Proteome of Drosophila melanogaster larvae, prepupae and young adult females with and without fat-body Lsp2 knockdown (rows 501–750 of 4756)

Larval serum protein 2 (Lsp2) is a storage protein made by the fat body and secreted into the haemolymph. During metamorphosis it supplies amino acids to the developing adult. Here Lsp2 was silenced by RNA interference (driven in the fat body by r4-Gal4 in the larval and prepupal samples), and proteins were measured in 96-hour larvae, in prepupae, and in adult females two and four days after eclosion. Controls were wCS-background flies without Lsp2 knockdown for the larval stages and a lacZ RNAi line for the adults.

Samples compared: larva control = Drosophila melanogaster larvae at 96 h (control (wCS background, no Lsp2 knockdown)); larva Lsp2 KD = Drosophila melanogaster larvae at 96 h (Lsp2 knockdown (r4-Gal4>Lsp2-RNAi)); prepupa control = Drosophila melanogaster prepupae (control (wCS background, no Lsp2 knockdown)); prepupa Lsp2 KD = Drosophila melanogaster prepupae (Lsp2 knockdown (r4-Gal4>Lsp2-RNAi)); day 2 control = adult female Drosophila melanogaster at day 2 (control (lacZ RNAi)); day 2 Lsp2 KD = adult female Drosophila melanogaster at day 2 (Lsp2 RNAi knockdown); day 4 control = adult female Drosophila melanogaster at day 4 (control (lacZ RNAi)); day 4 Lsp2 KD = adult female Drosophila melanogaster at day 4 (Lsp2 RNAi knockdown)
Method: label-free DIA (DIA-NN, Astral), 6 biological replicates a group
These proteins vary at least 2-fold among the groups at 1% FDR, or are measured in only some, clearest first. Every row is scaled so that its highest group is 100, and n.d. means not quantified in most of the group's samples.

symbol	protein_name	larva control	larva Lsp2 KD	prepupa control	prepupa Lsp2 KD	day 2 control	day 2 Lsp2 KD	day 4 control	day 4 Lsp2 KD
IM33	Immune induced molecule 33, isoform A	78	100	25	23	10	9	13	11
Dmel\CG7702	LP06937p	89	100	47	80	14	13	13	12
Dmel\CG15362	Adenosine 5'-monophosphoramidase HINT3	100	63	41	35	6	9	10	8
CG12562	Aldose 1-epimerase	17	20	12	18	79	67	100	58
Rop	Protein ROP	19	21	13	12	94	100	84	92
Dmel\CG3038	Hexosyltransferase	n.d.	n.d.	80	100	6	6	9	10
Noc3	Nucleolar complex protein 3	95	100	38	36	13	12	14	13
fne	Found in neurons, isoform D	n.d.	n.d.	8	8	100	85	92	87
Mal-A6	alpha-glucosidase	92	100	76	39	13	13	11	9
PMP34	Peroxisomal membrane protein 34, isoform A	100	98	25	25	12	13	20	21
Dmel\CG14630	Gamma-butyrobetaine dioxygenase	69	69	57	100	18	20	18	12
RabX4	Ras-related protein Rab-1	n.d.	n.d.	4	4	100	96	81	87
Lcp65Ab1/Lcp65Ab2	Larval cuticle protein 65Ab1	13	17	100	95	10	12	8	9
Aldh	Aldehyde dehydrogenase	12	12	74	81	60	66	100	88
Aprt	Adenine phosphoribosyltransferase	84	100	27	34	12	15	15	12
Jheh1	Epoxide hydrolase	100	71	87	61	11	15	19	21
Brat1	Integrator complex assembly factor Brat1	70	100	34	48	12	14	15	14
Rpn13	Proteasomal ubiquitin receptor ADRM1 homolog	100	87	64	59	12	13	16	17
Dmel\CG31974	AT24407p	80	100	24	26	23	25	12	14
CG3760	Protein CDV3 homolog	100	72	31	23	13	13	13	12
Lcp3	Larval cuticle protein 3	9	3	100	83	n.d.	n.d.	n.d.	n.d.
Dmel\CG5023	GH21596p	100	55	86	68	15	18	12	14
Dmel\CG8468	SD10469p	84	90	93	100	12	15	19	20
Mtch	LD43650p	12	16	52	52	100	98	93	89
Dmel\CG11920	FI08810p	100	93	25	30	13	14	14	12
Dmel\CG3638	Protein tweety homolog	n.d.	n.d.	13	8	100	90	88	90
Hsp22	Heat shock protein 22	18	100	10	56	12	10	28	8
Irk1	Inwardly rectifying potassium channel 1, isoform F	80	100	14	15	13	14	13	12
Dmel\CG14961	Uncharacterized protein	n.d.	n.d.	9	5	100	82	62	51
GstD9	Glutathione S transferase D9, isoform A	56	100	40	47	17	20	12	14
FBgn0053978	Uncharacterized protein, isoform C	91	100	65	52	18	20	13	15
Thor	Eukaryotic translation initiation factor 4E-binding protein	n.d.	n.d.	5	n.d.	100	65	49	52
Dmel\CG32069	Immediate early response 3-interacting protein 1	76	100	42	54	11	16	15	13
Yif1	Protein YIF1	70	80	85	100	13	13	14	13
Mal-A5	alpha-glucosidase	14	13	100	58	25	27	33	34
CG13498	Uncharacterized protein, isoform G	n.d.	n.d.	9	9	100	92	93	99
Gbp2	GH14572p	49	14	89	100	13	11	13	12
Dmel\CG30427	Fatty acyl-CoA reductase	70	100	52	57	7	11	7	9
Fer1HCH	Ferritin heavy chain	15	6	50	100	48	47	48	68
Phgdh	GH03305p	13	15	28	23	81	79	100	87
Dmel\CG4306	gamma-glutamylcyclotransferase	29	14	100	86	17	15	16	12
Cat	Catalase	100	88	90	87	13	18	19	19
Mpcp1	Phosphate carrier protein, mitochondrial	16	13	24	20	95	100	85	85
Dmel\CG5793	oxaloacetate tautomerase	18	13	19	15	54	61	100	79
Cdk1	Cyclin-dependent kinase 1	98	75	100	70	n.d.	n.d.	6	5
Dmel\CG10804	Transporter	89	100	10	12	38	39	43	44
Mob4	MOB kinase activator 4, isoform B	n.d.	n.d.	14	11	100	95	92	95
obst-B	BcDNA.GH02976	100	80	31	20	14	15	13	15
mt:CoII	Cytochrome c oxidase subunit 2	7	n.d.	58	34	89	100	85	89
shi	dynamin GTPase	21	22	13	13	98	93	98	100
Dmel\CG11737	RE12402p	45	25	95	100	19	20	14	13
Pex11ab	Peroxin 11	100	82	68	78	11	15	13	12
Dmel\CG34026	GEO11136p1	18	21	88	100	13	11	20	20
Past1	EH domain containing protein	73	100	39	44	13	15	15	14
Dmel\CG6726	N-acyl-aliphatic-L-amino acid amidohydrolase	27	24	100	85	14	14	15	13
veil	5'-nucleotidase	100	91	66	60	13	14	13	14
cathD	Cathepsin D	22	13	95	100	37	37	48	50
mgr	Prefoldin subunit 3	100	62	47	51	13	14	15	15
Acox57D-d	Acyl-coenzyme A oxidase	100	52	31	29	13	19	14	11
Dmel\CG31663	Uncharacterized protein, isoform B	n.d.	n.d.	11	11	89	88	100	98
Cdc37	Hsp90 co-chaperone Cdc37	77	100	36	43	21	20	13	14
Nepl13	Neprilysin-like 13	100	45	69	47	12	8	11	8
EMC7	ER membrane protein complex subunit 7	81	100	48	44	13	14	18	17
Dmel\CG9663	GH24286p	100	72	39	45	14	14	15	13
Ance-4	Angiotensin-converting enzyme	34	49	61	100	24	24	15	13
GstD6	Glutathione S-transferase D6	88	97	43	100	n.d.	n.d.	4	5
lds	Transcription termination factor 2	18	n.d.	100	86	13	12	13	12
bonsai	Small ribosomal subunit protein uS15m	82	100	14	13	23	25	37	34
FBpp0074674	FI21813p1	50	65	98	100	16	13	15	15
Vha100-5	V-type proton ATPase subunit a	81	100	10	8	n.d.	n.d.	n.d.	n.d.
Dmel\CG4984	FI05907p1	100	96	84	64	13	17	16	17
Clic	Chloride intracellular channel Clic	69	62	99	100	14	17	13	14
Dmel\CG1648	Uncharacterized protein, isoform B	14	16	20	24	100	98	83	85
tau	Microtubule-associated protein	21	25	16	14	100	93	85	88
Ak1	Adenylate kinase 1	15	19	14	28	100	81	76	76
Dh44	Diuretic hormone 44, isoform A	n.d.	n.d.	9	10	100	84	65	65
Cubn	Cubilin homolog	70	79	87	100	18	15	10	12
Pde1c	Phosphodiesterase	56	63	16	14	92	95	99	100
Nasp	Nuclear autoantigenic sperm protein homolog	14	n.d.	100	80	14	14	14	15
Dmel\CG12355	Uncharacterized protein, isoform B	66	100	7	11	73	68	52	57
HemK1	peptide chain release factor N(5)-glutamine methyltransferase	20	17	16	14	69	67	100	99
Dmel\CG9812	Uncharacterized protein, isoform D	n.d.	n.d.	23	9	93	100	79	79
Dmel\CG16749	RE08710p	47	100	6	5	n.d.	n.d.	n.d.	n.d.
GstD10	Glutathione S transferase D10, isoform A	28	24	94	100	11	12	13	11
Dmel\CG3984	Uncharacterized protein	100	53	4	15	3	3	n.d.	n.d.
CG18429	GH19985p	n.d.	n.d.	4	4	100	88	79	77
Tat	Tyrosine aminotransferase	15	26	8	59	79	84	100	69
Dmel\CG11550	CRAL-TRIO domain-containing protein	21	15	16	14	65	88	78	100
Alp6	Alkaline phosphatase	87	100	8	9	n.d.	n.d.	n.d.	n.d.
Dmel\CG6972	Uncharacterized protein, isoform B	80	100	37	38	18	22	14	17
Vha100-2	V-type proton ATPase subunit a	88	100	51	50	14	15	14	16
DIGF-1	Uncharacterized protein, isoform A	76	100	9	9	17	16	14	16
CanA-14F	Serine/threonine-protein phosphatase 2B catalytic subunit 3	20	19	15	14	99	97	92	100
Act88F	Actin, indirect flight muscle	n.d.	n.d.	8	6	68	88	100	74
fau	Protein anoxia up-regulated	18	14	63	60	96	84	89	100
Dmel\CG17816	Nuclear protein MDM1	26	n.d.	4	8	100	89	82	86
14-3-3epsilon	14-3-3 protein epsilon	16	14	56	45	97	100	81	88
Uba2	SUMO-activating enzyme subunit	19	14	42	43	91	88	87	100
Acbp6	Acyl-CoA binding protein 6, isoform A	100	56	9	6	n.d.	n.d.	n.d.	n.d.
osy	Oskyddad, isoform A	13	22	16	13	65	77	88	100
sel	Protein seele	55	51	100	72	16	16	16	14
cg1316	RE70333p	37	35	19	14	94	96	100	97
Prosalpha2	Proteasome subunit alpha type-2	16	9	100	85	49	50	58	53
Mcm3	DNA replication licensing factor Mcm3	100	95	67	62	16	14	20	18
sls	Sallimus, isoform Q	98	100	71	57	19	27	14	17
Cyp28c1	Probable cytochrome P450 28c1	n.d.	n.d.	8	n.d.	87	84	100	97
cv	Crossveinless	100	91	19	n.d.	3	3	8	8
CG15027	Translation machinery-associated protein 16 homolog	58	100	13	15	11	11	8	7
hebe	GH10642p	80	100	19	19	11	10	20	23
shop	Sulfite oxidase, mitochondrial	77	80	66	100	14	15	18	17
arg	Arginase	39	34	54	100	16	17	22	14
Dmel\CG5973	HL01515p	22	22	16	15	84	100	69	70
Ifrd1	Interferon-related developmental regulator 1	47	34	67	100	15	12	17	14
slmo	Protein slowmo	53	100	n.d.	n.d.	6	7	8	8
p38b	Mitogen-activated protein kinase p38b	n.d.	n.d.	8	5	100	97	79	78
Dmel\CG4995	Uncharacterized protein, isoform C	100	77	67	75	8	6	n.d.	n.d.
Nt5c	FI20020p1	n.d.	n.d.	12	16	95	87	94	100
Dmel\CG32017	FI18814p1	n.d.	n.d.	12	15	100	92	94	99
Nep7	Neprilysin 7	65	100	27	46	15	15	20	16
Scp1	GH15296p	n.d.	n.d.	6	n.d.	88	100	65	77
Dmel\CG18081	Zinc finger protein 706	72	53	13	10	100	83	50	47
Prosbeta7	Proteasome subunit beta type-4	61	42	100	99	15	16	19	16
Ance	Angiotensin-converting enzyme	80	99	100	98	15	16	17	17
Cyp6d4	Probable cytochrome P450 6d4	74	100	34	55	15	17	23	22
mRpS14	28S ribosomal protein S14, mitochondrial	71	100	20	22	12	13	20	19
Dmel\CG10208	RE64534p	n.d.	66	11	44	5	4	100	56
Atat	Alpha-tubulin N-acetyltransferase 1	20	24	15	15	96	86	95	100
ND-B18	NADH dehydrogenase [ubiquinone] 1 beta subcomplex subunit 7	n.d.	n.d.	21	11	97	100	82	90
Smyd4-1	SET and MYND domain containing, class 4, member 1, isoform B	85	100	31	39	11	11	12	14
yps	LD37574p	100	87	23	18	16	16	16	15
Tango5	FI17817p1	98	100	44	55	11	12	17	15
Dmel\CG11893	IP11926p	88	80	59	100	13	13	20	23
MsrA	Peptide methionine sulfoxide reductase	23	16	100	42	16	17	13	15
stol	Stolid, isoform J	n.d.	n.d.	5	3	100	94	81	84
vig	LD07162p	88	100	25	22	15	15	21	22
Mlp84B	Muscle LIM protein Mlp84B	100	80	15	15	44	45	46	48
l(2)09851	Glutamate-rich WD repeat-containing protein 1	99	100	36	36	18	14	16	15
Tsp42Ea	Tetraspanin	n.d.	n.d.	10	7	78	93	89	100
Tdc1	FI02861p	61	100	24	32	16	15	16	15
BcDNA:GH05731	GH05731p	n.d.	n.d.	8	n.d.	100	98	21	23
CG18473	Phosphotriesterase-related protein	49	64	100	98	21	22	15	15
Dmel\CG1172	RE42193p	86	100	59	65	14	15	16	17
alphaSnap	Alpha-soluble NSF attachment protein	41	39	15	15	96	100	96	99
trol	Terribly reduced optic lobes, isoform BC	22	31	17	15	98	100	86	90
ReepB	Receptor expression-enhancing protein	100	90	67	67	15	21	19	18
Dmel\CG34454	Kazal-like domain-containing protein	n.d.	n.d.	12	12	100	91	92	82
Cyp4d20	Probable cytochrome P450 4d20	n.d.	32	11	16	82	99	100	100
Dmel\CG13457	Uncharacterized protein, isoform B	100	100	44	59	13	12	16	13
Prosalpha5	Proteasome subunit alpha type-5	100	66	92	85	15	15	20	18
Agps	Alkylglycerone-phosphate synthase	19	22	20	12	86	100	68	66
His2B	Histone H2B	20	21	22	13	79	100	84	93
mcw	SD01558p	12	n.d.	100	94	10	11	9	7
Lsd-2	Lipid storage droplet-2, isoform E	22	15	39	23	100	84	86	79
Npc1b	NPC intracellular cholesterol transporter 1 homolog 1b	100	89	10	7	n.d.	n.d.	n.d.	n.d.
Lcp65Ad	Cuticle protein LCP65Ad	71	100	36	24	13	21	12	19
Sgs5	Salivary glue protein Sgs-5	10	n.d.	78	61	11	2	100	53
Mdr65	Multidrug resistance protein homolog 65	21	n.d.	11	11	100	83	77	72
Cyp6g1	Cytochrome P450 6g1	33	15	68	44	76	81	100	86
Spn88Ea	Serine protease inhibitor 88Ea	13	14	33	36	94	99	100	100
Pp1alpha-96A	Serine/threonine-protein phosphatase alpha-1 isoform	24	27	20	15	81	100	90	94
temp	LD45906p	n.d.	n.d.	8	11	94	94	100	100
Arf4	ADP ribosylation factor 4	7	n.d.	30	26	71	100	79	75
Cyp6a23	Probable cytochrome P450 6a23	16	36	15	100	12	16	22	17
beta4GalNAcTB	Beta1,4-N-acetylgalactosaminyltransferase B	100	91	59	53	13	13	16	16
l(2)k09913	Lethal (2) k09913, isoform F	n.d.	n.d.	14	15	95	100	88	95
bgm	Very long-chain-fatty-acid--CoA ligase bubblegum	100	76	20	16	27	24	24	21
Dmel\CG7054	GH14779p	58	100	15	18	16	19	21	29
NimC2	Nimrod C2, isoform B	n.d.	n.d.	100	47	7	5	8	6
CT35363	Neural cell adhesion molecule 2	n.d.	n.d.	8	10	100	85	81	87
Mtpbeta	acetyl-CoA C-acyltransferase	18	16	32	31	91	97	100	100
CG31303	Uncharacterized protein, isoform D	92	100	26	22	11	10	12	11
Tdc2	MIP05841p	n.d.	n.d.	7	5	100	92	88	87
RpL9	Large ribosomal subunit protein uL6	18	16	77	61	100	99	95	86
Cpr64Ad	Cuticular protein 64Ad	13	15	100	87	16	13	18	14
ubl	Ubiquitin-like protein 5	100	90	12	15	23	23	29	30
Tps1	BcDNA.GH08860	16	17	16	23	90	100	92	76
Nplp2	Neuropeptide-like 2	12	19	44	100	28	32	33	26
Kdsr	3-dehydrosphinganine reductase	100	57	27	27	11	14	11	11
Cyp4d1	Cytochrome P450 4d1	100	59	53	35	n.d.	4	n.d.	n.d.
Adk3	Adenosine kinase	16	56	22	100	16	17	18	18
La	La protein homolog	100	99	75	64	16	16	23	22
Tsp96F	Tetraspanin	13	16	18	18	100	82	95	98
Mcm2	DNA replication licensing factor Mcm2	89	93	94	100	16	17	21	23
CG4928	UNC93-like protein	73	100	20	19	17	17	16	16
RhoGAP100F	Rho GTPase-activating protein 100F	n.d.	n.d.	5	6	100	91	93	95
sle	Protein slender lobes	42	35	100	69	19	18	16	16
Eglp4	Entomoglyceroporin 4, isoform F	21	16	93	100	37	38	37	34
SC35	LD32469p	82	85	21	16	100	95	88	96
SCaMC		17	16	28	25	98	100	82	90
dpa	DNA replication licensing factor MCM4	28	21	100	96	17	16	21	20
CG31686	RH13166p	16	18	71	100	14	17	13	13
Obp99a	General odorant-binding protein 99a	22	15	51	27	44	49	100	40
GstD8	Glutathione S transferase D8	65	100	15	19	17	17	18	20
RpS23	Small ribosomal subunit protein uS12	94	100	69	68	16	17	18	18
BcDNA:RH70879	GEO08457p1	n.d.	n.d.	12	11	100	100	78	88
PGRP-LB	Peptidoglycan-recognition protein LB	31	33	100	76	12	14	16	14
Alg-2	Apoptosis-linked gene-2	59	49	93	100	16	22	16	19
CG12815	Uncharacterized protein, isoform E	37	40	16	16	84	79	90	100
Dmel\CG14277	Uncharacterized protein, isoform A	20	15	16	15	60	70	97	100
RpL11	Large ribosomal subunit protein uL5	100	86	78	63	17	19	18	16
Tim9b	Mitochondrial import inner membrane translocase subunit Tim10B	73	100	15	16	16	18	18	18
Dmel\CG33965	RT07682p	100	68	35	40	10	8	13	13
Agbe	1,4-alpha-glucan branching enzyme	20	16	45	49	46	29	100	73
Dmel\CG12746	RE23632p	100	80	17	19	8	12	13	15
yellow-b	Protein yellow	16	21	49	41	98	88	100	98
Polr2D	DNA-directed RNA polymerase II subunit Rpb4	98	100	46	48	16	19	20	19
Dscam2	Down syndrome cell adhesion molecule 2, isoform S	n.d.	n.d.	10	8	100	93	90	95
BcDNA:RE33866	ATP synthase F1 subunit epsilon	100	98	99	100	16	20	27	29
Tm1	Tropomyosin-1, isoforms 9A/A/B	82	100	59	57	18	16	16	17
Dmel\CG14314	AT04491p	n.d.	n.d.	8	n.d.	100	90	91	99
kra	Protein krasavietz	86	89	100	100	16	22	24	23
Calr	Calreticulin	94	100	71	82	17	18	16	18
eIF4A	Eukaryotic initiation factor 4A	87	100	43	40	16	21	18	19
Adk2	Adenosine kinase	49	52	22	16	98	100	73	68
RNaseX25	Ribonuclease X25	19	16	31	36	47	47	100	95
eIF1	Eukaryotic translation initiation factor eIF1	100	60	95	85	18	19	16	17
Pal1	peptidylamidoglycolate lyase	12	n.d.	64	100	21	23	23	22
Ubc2	Ubiquitin-conjugating enzyme E2-24 kDa	100	74	15	14	9	11	9	10
Dmel\CG8665	10-formyltetrahydrofolate dehydrogenase	22	16	46	22	52	62	100	21
Arpc4	Actin-related protein 2/3 complex subunit 4	8	4	39	38	100	88	86	89
AOX1	Aldehyde oxidase 1	64	100	19	27	16	16	38	30
RFeSP	Cytochrome b-c1 complex subunit Rieske, mitochondrial	99	100	13	13	91	87	88	91
Dmel\CG13018	Cytochrome c oxidase assembly factor 5	37	46	11	10	78	70	100	100
Ddc	Aromatic-L-amino-acid decarboxylase	11	18	100	75	35	37	34	33
Dmel\CG9444	Uncharacterized protein, isoform A	n.d.	n.d.	66	100	12	12	12	12
anon-21Ca	RE22315p	100	90	26	22	3	3	n.d.	3
eEF1beta	Probable elongation factor 1-beta	13	27	100	81	64	64	68	62
Dmel\CG2065	NADP-retinol dehydrogenase	89	100	27	40	15	18	18	21
Sec61alpha	DSec61alpha	88	100	97	76	17	21	20	18
GstE12	Glutathione S transferase E12, isoform A	17	17	29	27	76	88	100	95
Got1	aspartate transaminase	17	17	46	39	64	73	100	94
Dmel\CG8768	GH17516p	38	41	16	19	98	97	98	100
Had2	L-gulonate 3-dehydrogenase	26	20	100	75	21	25	17	18
Ent1	Equilibrative nucleoside transporter 1, isoform A	86	96	63	100	12	17	15	15
Trp1	Translocation protein SEC62	33	32	100	91	18	21	19	17
egh	Beta-1,4-mannosyltransferase egh	56	100	58	93	12	15	21	19
scramb1	Phospholipid scramblase	12	13	9	13	100	87	49	70
Pp2B-14D	Serine/threonine-protein phosphatase 2B catalytic subunit 2	13	n.d.	22	23	97	100	94	96
Fbp	fructose-bisphosphatase	20	17	66	54	95	100	97	83
Lmpt	Limpet, isoform J	35	36	20	17	100	95	88	93
EG:125H10.1	SD17974p	82	59	100	69	32	27	17	19
Ugt37D1	FI03416p	55	100	17	23	20	22	25	27
PGRP-SC2	Peptidoglycan-recognition protein SC2	12	100	2	68	n.d.	n.d.	n.d.	n.d.
Nfs1	Cysteine desulfurase, mitochondrial	17	29	33	46	79	82	94	100
SrpRbeta	Signal recognition particle receptor subunit beta	17	18	95	100	17	26	19	18
bbg	Big bang, isoform C	100	100	74	72	17	18	17	18
Dmel\CG9391	Inositol-1-monophosphatase	14	20	37	36	97	97	100	95
RpS14a/RpS14b	Small ribosomal subunit protein uS11A	99	100	79	62	17	18	18	18
vib	MIP08680p	100	94	25	26	16	17	16	17
Shmt	Serine hydroxymethyltransferase	21	17	61	52	74	82	100	90